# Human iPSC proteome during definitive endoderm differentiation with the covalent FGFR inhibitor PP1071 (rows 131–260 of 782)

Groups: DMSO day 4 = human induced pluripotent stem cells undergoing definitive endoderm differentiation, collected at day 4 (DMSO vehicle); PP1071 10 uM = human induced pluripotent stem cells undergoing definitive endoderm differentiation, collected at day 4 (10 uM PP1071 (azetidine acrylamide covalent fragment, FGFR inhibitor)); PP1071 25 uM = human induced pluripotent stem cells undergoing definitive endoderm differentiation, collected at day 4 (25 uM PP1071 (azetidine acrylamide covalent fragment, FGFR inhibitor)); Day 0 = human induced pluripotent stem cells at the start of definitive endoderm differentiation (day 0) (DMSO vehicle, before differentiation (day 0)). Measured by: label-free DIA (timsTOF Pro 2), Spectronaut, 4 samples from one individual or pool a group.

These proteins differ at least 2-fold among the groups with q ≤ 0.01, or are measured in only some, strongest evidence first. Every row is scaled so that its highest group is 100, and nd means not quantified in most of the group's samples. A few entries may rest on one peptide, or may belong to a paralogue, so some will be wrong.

• S100A13 (Protein S100-A13): DMSO day 4 = 100, PP1071 10 uM = 41, PP1071 25 uM = 30, Day 0 = 45
• APOBEC3F (DNA dC->dU-editing enzyme APOBEC-3F): DMSO day 4 = 100, PP1071 10 uM = 48, PP1071 25 uM = 22, Day 0 = 21
• MIF (Macrophage migration inhibitory factor): DMSO day 4 = 59, PP1071 10 uM = 43, PP1071 25 uM = 26, Day 0 = 100
• MAL2 (Protein MAL2): DMSO day 4 = 26, PP1071 10 uM = 28, PP1071 25 uM = 21, Day 0 = 100
• AGL (Glycogen debranching enzyme): DMSO day 4 = 100, PP1071 10 uM = 52, PP1071 25 uM = 42, Day 0 = 48
• GLUL (Glutamine synthetase): DMSO day 4 = 100, PP1071 10 uM = 48, PP1071 25 uM = 46, Day 0 = 30
• SALL2 (Sal-like protein 2): DMSO day 4 = 43, PP1071 10 uM = 40, PP1071 25 uM = 32, Day 0 = 100
• WARS1 (Tryptophan--tRNA ligase, cytoplasmic): DMSO day 4 = 100, PP1071 10 uM = 50, PP1071 25 uM = 42, Day 0 = 49
• EHHADH (Peroxisomal bifunctional enzyme): DMSO day 4 = 100, PP1071 10 uM = 31, PP1071 25 uM = nd, Day 0 = 25
• ALDH3A2 (Aldehyde dehydrogenase family 3 member A2): DMSO day 4 = 53, PP1071 10 uM = 100, PP1071 25 uM = 99, Day 0 = 41
• NDRG1 (Protein NDRG1): DMSO day 4 = 43, PP1071 10 uM = 54, PP1071 25 uM = 100, Day 0 = 29
• FGF8 (Fibroblast growth factor 8): DMSO day 4 = 26, PP1071 10 uM = 47, PP1071 25 uM = 100, Day 0 = nd
• FABP3 (Fatty acid-binding protein, heart): DMSO day 4 = 30, PP1071 10 uM = 36, PP1071 25 uM = 31, Day 0 = 100
• USP17L3/USP17L5/USP17L15/… (Ubiquitin carboxyl-terminal hydrolase 17-like protein 3): DMSO day 4 = 100, PP1071 10 uM = 49, PP1071 25 uM = 57, Day 0 = 23
• TJP2 (Tight junction protein 2): DMSO day 4 = 35, PP1071 10 uM = 52, PP1071 25 uM = 54, Day 0 = 100
• MFGE8 (Lactadherin): DMSO day 4 = 42, PP1071 10 uM = 36, PP1071 25 uM = 43, Day 0 = 100
• AMOT (Angiomotin): DMSO day 4 = 58, PP1071 10 uM = 59, PP1071 25 uM = 100, Day 0 = 21
• PFKP (ATP-dependent 6-phosphofructokinase, platelet type): DMSO day 4 = 42, PP1071 10 uM = 59, PP1071 25 uM = 100, Day 0 = 71
• CSRP2 (Cysteine and glycine-rich protein 2): DMSO day 4 = 39, PP1071 10 uM = 45, PP1071 25 uM = 100, Day 0 = 53
• IQGAP2 (Ras GTPase-activating-like protein IQGAP2): DMSO day 4 = 40, PP1071 10 uM = 53, PP1071 25 uM = 50, Day 0 = 100
• CELF2 (CUGBP Elav-like family member 2): DMSO day 4 = 100, PP1071 10 uM = 37, PP1071 25 uM = 41, Day 0 = 38
• SERPINB6 (Serpin B6): DMSO day 4 = 100, PP1071 10 uM = 78, PP1071 25 uM = 80, Day 0 = 39
• CEMIP2 (Cell surface hyaluronidase CEMIP2): DMSO day 4 = 37, PP1071 10 uM = 74, PP1071 25 uM = 100, Day 0 = 40
• ANKMY2 (Ankyrin repeat and MYND domain-containing protein 2): DMSO day 4 = 100, PP1071 10 uM = 47, PP1071 25 uM = 34, Day 0 = 42
• KRT18 (Keratin, type I cytoskeletal 18): DMSO day 4 = 94, PP1071 10 uM = 69, PP1071 25 uM = 100, Day 0 = 40
• AMMECR1 (Nuclear protein AMMECR1): DMSO day 4 = 100, PP1071 10 uM = 42, PP1071 25 uM = 29, Day 0 = 62
• HEBP1 (Heme-binding protein 1): DMSO day 4 = 48, PP1071 10 uM = 40, PP1071 25 uM = 45, Day 0 = 100
• PKP2 (Plakophilin-2): DMSO day 4 = 75, PP1071 10 uM = 94, PP1071 25 uM = 100, Day 0 = 42
• ERBB4 (Receptor tyrosine-protein kinase erbB-4): DMSO day 4 = 38, PP1071 10 uM = 32, PP1071 25 uM = 29, Day 0 = 100
• GLDC (Glycine dehydrogenase (decarboxylating), mitochondrial): DMSO day 4 = 37, PP1071 10 uM = 81, PP1071 25 uM = 62, Day 0 = 100
• APP (Amyloid-beta precursor protein): DMSO day 4 = 48, PP1071 10 uM = 41, PP1071 25 uM = 35, Day 0 = 100
• PDLIM7 (PDZ and LIM domain protein 7): DMSO day 4 = 81, PP1071 10 uM = 72, PP1071 25 uM = 100, Day 0 = 37
• KPNA2 (Importin subunit alpha-1): DMSO day 4 = 43, PP1071 10 uM = 67, PP1071 25 uM = 66, Day 0 = 100
• PROCR (Endothelial protein C receptor): DMSO day 4 = 24, PP1071 10 uM = 69, PP1071 25 uM = 72, Day 0 = 100
• FERMT2 (Fermitin family homolog 2): DMSO day 4 = 100, PP1071 10 uM = 59, PP1071 25 uM = 81, Day 0 = 39
• RBPMS (RNA-binding protein with multiple splicing): DMSO day 4 = 39, PP1071 10 uM = 49, PP1071 25 uM = 37, Day 0 = 100
• COX5B (Cytochrome c oxidase subunit 5B, mitochondrial): DMSO day 4 = 71, PP1071 10 uM = 56, PP1071 25 uM = 36, Day 0 = 100
• MAD2L2 (Mitotic spindle assembly checkpoint protein MAD2B): DMSO day 4 = 33, PP1071 10 uM = 52, PP1071 25 uM = 46, Day 0 = 100
• HK2 (Hexokinase-2): DMSO day 4 = 43, PP1071 10 uM = 56, PP1071 25 uM = 49, Day 0 = 100
• FAM162A (Protein FAM162A): DMSO day 4 = 37, PP1071 10 uM = 44, PP1071 25 uM = 43, Day 0 = 100
• FOXA2 (Hepatocyte nuclear factor 3-beta): DMSO day 4 = 100, PP1071 10 uM = 27, PP1071 25 uM = nd, Day 0 = nd
• UAP1L1 (UDP-N-acetylhexosamine pyrophosphorylase-like protein 1): DMSO day 4 = 30, PP1071 10 uM = 51, PP1071 25 uM = 69, Day 0 = 100
• COBLL1 (Cordon-bleu protein-like 1): DMSO day 4 = 66, PP1071 10 uM = 100, PP1071 25 uM = 100, Day 0 = 28
• ME2 (NAD-dependent malic enzyme, mitochondrial): DMSO day 4 = 100, PP1071 10 uM = 45, PP1071 25 uM = 48, Day 0 = 63
• BMP7 (Bone morphogenetic protein 7): DMSO day 4 = 45, PP1071 10 uM = 31, PP1071 25 uM = 100, Day 0 = 21
• BOLA2 (BolA-like protein 2): DMSO day 4 = 70, PP1071 10 uM = 57, PP1071 25 uM = 32, Day 0 = 100
• PSIP1 (PC4 and SFRS1-interacting protein): DMSO day 4 = 62, PP1071 10 uM = 60, PP1071 25 uM = 46, Day 0 = 100
• ADAMTS19 (A disintegrin and metalloproteinase with thrombospondin motifs 19): DMSO day 4 = 30, PP1071 10 uM = 56, PP1071 25 uM = 100, Day 0 = 27
• MRS2 (Magnesium transporter MRS2 homolog, mitochondrial): DMSO day 4 = 34, PP1071 10 uM = 87, PP1071 25 uM = 100, Day 0 = 57
• EOMES (Eomesodermin homolog): DMSO day 4 = 100, PP1071 10 uM = 27, PP1071 25 uM = 22, Day 0 = 71
• CDK10 (Cyclin-dependent kinase 10): DMSO day 4 = 80, PP1071 10 uM = 93, PP1071 25 uM = 100, Day 0 = 15
• WDR64 (WD repeat-containing protein 64): DMSO day 4 = 27, PP1071 10 uM = 79, PP1071 25 uM = 100, Day 0 = 16
• NTHL1 (Endonuclease III-like protein 1): DMSO day 4 = 47, PP1071 10 uM = 31, PP1071 25 uM = 27, Day 0 = 100
• COL5A2 (Collagen alpha-2(V) chain): DMSO day 4 = 87, PP1071 10 uM = 76, PP1071 25 uM = 100, Day 0 = 29
• DDAH1 (N(G),N(G)-dimethylarginine dimethylaminohydrolase 1): DMSO day 4 = 41, PP1071 10 uM = 92, PP1071 25 uM = 100, Day 0 = 63
• RCOR3 (REST corepressor 3): DMSO day 4 = 100, PP1071 10 uM = 73, PP1071 25 uM = 84, Day 0 = 36
• SLC7A8 (Large neutral amino acids transporter small subunit 2): DMSO day 4 = 22, PP1071 10 uM = 29, PP1071 25 uM = nd, Day 0 = 100
• ACTB (Actin, cytoplasmic 1): DMSO day 4 = 62, PP1071 10 uM = 72, PP1071 25 uM = 100, Day 0 = 39
• SLC39A14 (Metal cation symporter ZIP14): DMSO day 4 = 67, PP1071 10 uM = 37, PP1071 25 uM = 27, Day 0 = 100
• KYAT1 (Kynurenine--oxoglutarate transaminase 1): DMSO day 4 = 46, PP1071 10 uM = 35, PP1071 25 uM = 28, Day 0 = 100
• TSR3 (18S rRNA aminocarboxypropyltransferase): DMSO day 4 = 22, PP1071 10 uM = 55, PP1071 25 uM = 100, Day 0 = 27
• ERVK-5 (Endogenous retrovirus group K member 5 Gag polyprotein): DMSO day 4 = 35, PP1071 10 uM = 100, PP1071 25 uM = 79, Day 0 = 30
• PEG10 (Retrotransposon-derived protein PEG10): DMSO day 4 = 100, PP1071 10 uM = 52, PP1071 25 uM = 29, Day 0 = 51
• CER1 (Cerberus): DMSO day 4 = 100, PP1071 10 uM = 35, PP1071 25 uM = 26, Day 0 = nd
• SIPA1L2 (Signal-induced proliferation-associated 1-like protein 2): DMSO day 4 = 49, PP1071 10 uM = 82, PP1071 25 uM = 100, Day 0 = 23
• NCAM1 (Neural cell adhesion molecule 1): DMSO day 4 = 95, PP1071 10 uM = 100, PP1071 25 uM = 76, Day 0 = 35
• MANBA (Beta-mannosidase): DMSO day 4 = 38, PP1071 10 uM = 52, PP1071 25 uM = 45, Day 0 = 100
• GDF3 (Growth/differentiation factor 3): DMSO day 4 = 25, PP1071 10 uM = 65, PP1071 25 uM = 71, Day 0 = 100
• CDC42EP4 (Cdc42 effector protein 4): DMSO day 4 = 100, PP1071 10 uM = 71, PP1071 25 uM = 46, Day 0 = 34
• ATP5PF (ATP synthase peripheral stalk subunit F6, mitochondrial): DMSO day 4 = 36, PP1071 10 uM = 62, PP1071 25 uM = 100, Day 0 = 26
• SMPD1 (Sphingomyelin phosphodiesterase): DMSO day 4 = 56, PP1071 10 uM = 64, PP1071 25 uM = 100, Day 0 = 31
• GPM6B (Neuronal membrane glycoprotein M6-b): DMSO day 4 = 31, PP1071 10 uM = 35, PP1071 25 uM = nd, Day 0 = 100
• COL1A2 (Collagen alpha-2(I) chain): DMSO day 4 = 36, PP1071 10 uM = 55, PP1071 25 uM = 100, Day 0 = 56
• QRICH2 (Glutamine-rich protein 2): DMSO day 4 = 66, PP1071 10 uM = 100, PP1071 25 uM = 90, Day 0 = 16
• MT1F (Metallothionein-1F): DMSO day 4 = 37, PP1071 10 uM = 100, PP1071 25 uM = 56, Day 0 = 21
• MYOF (Myoferlin): DMSO day 4 = 46, PP1071 10 uM = 70, PP1071 25 uM = 100, Day 0 = 34
• PDK3 ([Pyruvate dehydrogenase (acetyl-transferring)] kinase isozyme 3, mitochondrial): DMSO day 4 = 44, PP1071 10 uM = 49, PP1071 25 uM = 43, Day 0 = 100
• ALDH2 (Aldehyde dehydrogenase, mitochondrial): DMSO day 4 = 88, PP1071 10 uM = 90, PP1071 25 uM = 100, Day 0 = 49
• KBTBD3 (Kelch repeat and BTB domain-containing protein 3): DMSO day 4 = 35, PP1071 10 uM = 90, PP1071 25 uM = 100, Day 0 = 21
• LLPH (Protein LLP homolog): DMSO day 4 = 51, PP1071 10 uM = 49, PP1071 25 uM = 24, Day 0 = 100
• LTBP2 (Latent-transforming growth factor beta-binding protein 2): DMSO day 4 = 32, PP1071 10 uM = 29, PP1071 25 uM = 100, Day 0 = 19
• SLC22A4 (Solute carrier family 22 member 4): DMSO day 4 = 100, PP1071 10 uM = nd, PP1071 25 uM = nd, Day 0 = 23
• RHOB (Rho-related GTP-binding protein RhoB): DMSO day 4 = 54, PP1071 10 uM = 53, PP1071 25 uM = 100, Day 0 = 32
• SMARCA2 (SWI/SNF-related matrix-associated actin-dependent regulator of chromatin subfamily A member 2): DMSO day 4 = 28, PP1071 10 uM = 100, PP1071 25 uM = 97, Day 0 = 45
• HMGN5 (High mobility group nucleosome-binding domain-containing protein 5): DMSO day 4 = 41, PP1071 10 uM = 60, PP1071 25 uM = 35, Day 0 = 100
• LAMC1 (Laminin subunit gamma-1): DMSO day 4 = 37, PP1071 10 uM = 77, PP1071 25 uM = 100, Day 0 = 64
• HK1 (Hexokinase-1): DMSO day 4 = 48, PP1071 10 uM = 61, PP1071 25 uM = 63, Day 0 = 100
• PLCD1 (1-phosphatidylinositol 4,5-bisphosphate phosphodiesterase delta-1): DMSO day 4 = 100, PP1071 10 uM = 37, PP1071 25 uM = 28, Day 0 = 63
• NES (Nestin): DMSO day 4 = 72, PP1071 10 uM = 86, PP1071 25 uM = 100, Day 0 = 37
• PARP14 (Protein mono-ADP-ribosyltransferase PARP14): DMSO day 4 = 30, PP1071 10 uM = 26, PP1071 25 uM = 100, Day 0 = 41
• RHOBTB3 (Rho-related BTB domain-containing protein 3): DMSO day 4 = 100, PP1071 10 uM = 45, PP1071 25 uM = 83, Day 0 = 31
• CUTA (Protein CutA): DMSO day 4 = 88, PP1071 10 uM = 54, PP1071 25 uM = 28, Day 0 = 100
• ANXA4 (Annexin A4): DMSO day 4 = 68, PP1071 10 uM = 71, PP1071 25 uM = 100, Day 0 = 44
• AFAP1L2 (Actin filament-associated protein 1-like 2): DMSO day 4 = 30, PP1071 10 uM = 69, PP1071 25 uM = 100, Day 0 = 38
• ARSL (Arylsulfatase L): DMSO day 4 = 93, PP1071 10 uM = 100, PP1071 25 uM = 91, Day 0 = 45
• PLBD1 (Phospholipase B-like 1): DMSO day 4 = 44, PP1071 10 uM = 88, PP1071 25 uM = 100, Day 0 = 62
• RDH10 (Retinol dehydrogenase 10): DMSO day 4 = 25, PP1071 10 uM = 43, PP1071 25 uM = 100, Day 0 = 35
• ZNRD2 (Protein ZNRD2): DMSO day 4 = 72, PP1071 10 uM = 57, PP1071 25 uM = 29, Day 0 = 100
• PCDH1 (Protocadherin-1): DMSO day 4 = 40, PP1071 10 uM = 39, PP1071 25 uM = nd, Day 0 = 100
• MYL4 (Myosin light chain 4): DMSO day 4 = 30, PP1071 10 uM = 62, PP1071 25 uM = 100, Day 0 = 64
• GALNT1 (Polypeptide N-acetylgalactosaminyltransferase 1): DMSO day 4 = 48, PP1071 10 uM = 67, PP1071 25 uM = 100, Day 0 = 47
• CST1 (Cystatin-SN): DMSO day 4 = 100, PP1071 10 uM = 21, PP1071 25 uM = nd, Day 0 = 53
• ADD2 (Beta-adducin): DMSO day 4 = 45, PP1071 10 uM = 69, PP1071 25 uM = 66, Day 0 = 100
• TPM1 (Tropomyosin alpha-1 chain): DMSO day 4 = 37, PP1071 10 uM = 54, PP1071 25 uM = 100, Day 0 = 28
• TOMM22 (Mitochondrial import receptor subunit TOM22 homolog): DMSO day 4 = 83, PP1071 10 uM = 42, PP1071 25 uM = 24, Day 0 = 100
• CDC42EP3 (Cdc42 effector protein 3): DMSO day 4 = 21, PP1071 10 uM = 38, PP1071 25 uM = 100, Day 0 = 24
• CDKN1C (Cyclin-dependent kinase inhibitor 1C): DMSO day 4 = 70, PP1071 10 uM = 100, PP1071 25 uM = 82, Day 0 = 29
• CLVS2 (Clavesin-2): DMSO day 4 = 100, PP1071 10 uM = 26, PP1071 25 uM = nd, Day 0 = nd
• YIPF5 (Protein YIPF5): DMSO day 4 = 67, PP1071 10 uM = 86, PP1071 25 uM = 100, Day 0 = 29
• HINT2 (Adenosine 5'-monophosphoramidase HINT2): DMSO day 4 = 100, PP1071 10 uM = 43, PP1071 25 uM = 26, Day 0 = 78
• MANEA (Glycoprotein endo-alpha-1,2-mannosidase): DMSO day 4 = 100, PP1071 10 uM = 80, PP1071 25 uM = 66, Day 0 = 32
• LRRC74A (Leucine-rich repeat-containing protein 74A): DMSO day 4 = 16, PP1071 10 uM = 26, PP1071 25 uM = 40, Day 0 = 100
• TNS3 (Tensin-3): DMSO day 4 = 40, PP1071 10 uM = 77, PP1071 25 uM = 100, Day 0 = 54
• APC (Adenomatous polyposis coli protein): DMSO day 4 = 36, PP1071 10 uM = 51, PP1071 25 uM = 100, Day 0 = 28
• PGM1 (Phosphoglucomutase-1): DMSO day 4 = 100, PP1071 10 uM = 62, PP1071 25 uM = 47, Day 0 = 68
• TLN2 (Talin-2): DMSO day 4 = 73, PP1071 10 uM = 97, PP1071 25 uM = 100, Day 0 = 50
• IRF6 (Interferon regulatory factor 6): DMSO day 4 = 25, PP1071 10 uM = 55, PP1071 25 uM = 100, Day 0 = 70
• LGALS3BP (Galectin-3-binding protein): DMSO day 4 = 41, PP1071 10 uM = 42, PP1071 25 uM = 100, Day 0 = 73
• GAP43 (Neuromodulin): DMSO day 4 = 27, PP1071 10 uM = 100, PP1071 25 uM = 72, Day 0 = 84
• APCS (Serum amyloid P-component): DMSO day 4 = 61, PP1071 10 uM = 58, PP1071 25 uM = 100, Day 0 = 34
• TP53I11 (Tumor protein p53-inducible protein 11): DMSO day 4 = 100, PP1071 10 uM = 48, PP1071 25 uM = 51, Day 0 = 37
• DPYSL5 (Dihydropyrimidinase-related protein 5): DMSO day 4 = 41, PP1071 10 uM = 73, PP1071 25 uM = 100, Day 0 = 73
• NDUFA4 (Cytochrome c oxidase subunit NDUFA4): DMSO day 4 = 89, PP1071 10 uM = 59, PP1071 25 uM = 33, Day 0 = 100
• SORCS1 (VPS10 domain-containing receptor SorCS1): DMSO day 4 = 100, PP1071 10 uM = nd, PP1071 25 uM = nd, Day 0 = 18
• LSM1 (U6 snRNA-associated Sm-like protein LSm1): DMSO day 4 = 84, PP1071 10 uM = 71, PP1071 25 uM = 33, Day 0 = 100
• INS-IGF2/INS (Insulin, isoform 2): DMSO day 4 = 27, PP1071 10 uM = 49, PP1071 25 uM = 100, Day 0 = 29
• LIPA (Lysosomal acid lipase/cholesteryl ester hydrolase): DMSO day 4 = 44, PP1071 10 uM = 36, PP1071 25 uM = 33, Day 0 = 100
• MRC2 (C-type mannose receptor 2): DMSO day 4 = 87, PP1071 10 uM = 83, PP1071 25 uM = 100, Day 0 = 39
• NHERF1 (Na(+)/H(+) exchange regulatory cofactor NHE-RF1): DMSO day 4 = 100, PP1071 10 uM = 70, PP1071 25 uM = 47, Day 0 = 76
• PPFIBP2 (Liprin-beta-2): DMSO day 4 = 100, PP1071 10 uM = 49, PP1071 25 uM = 58, Day 0 = 37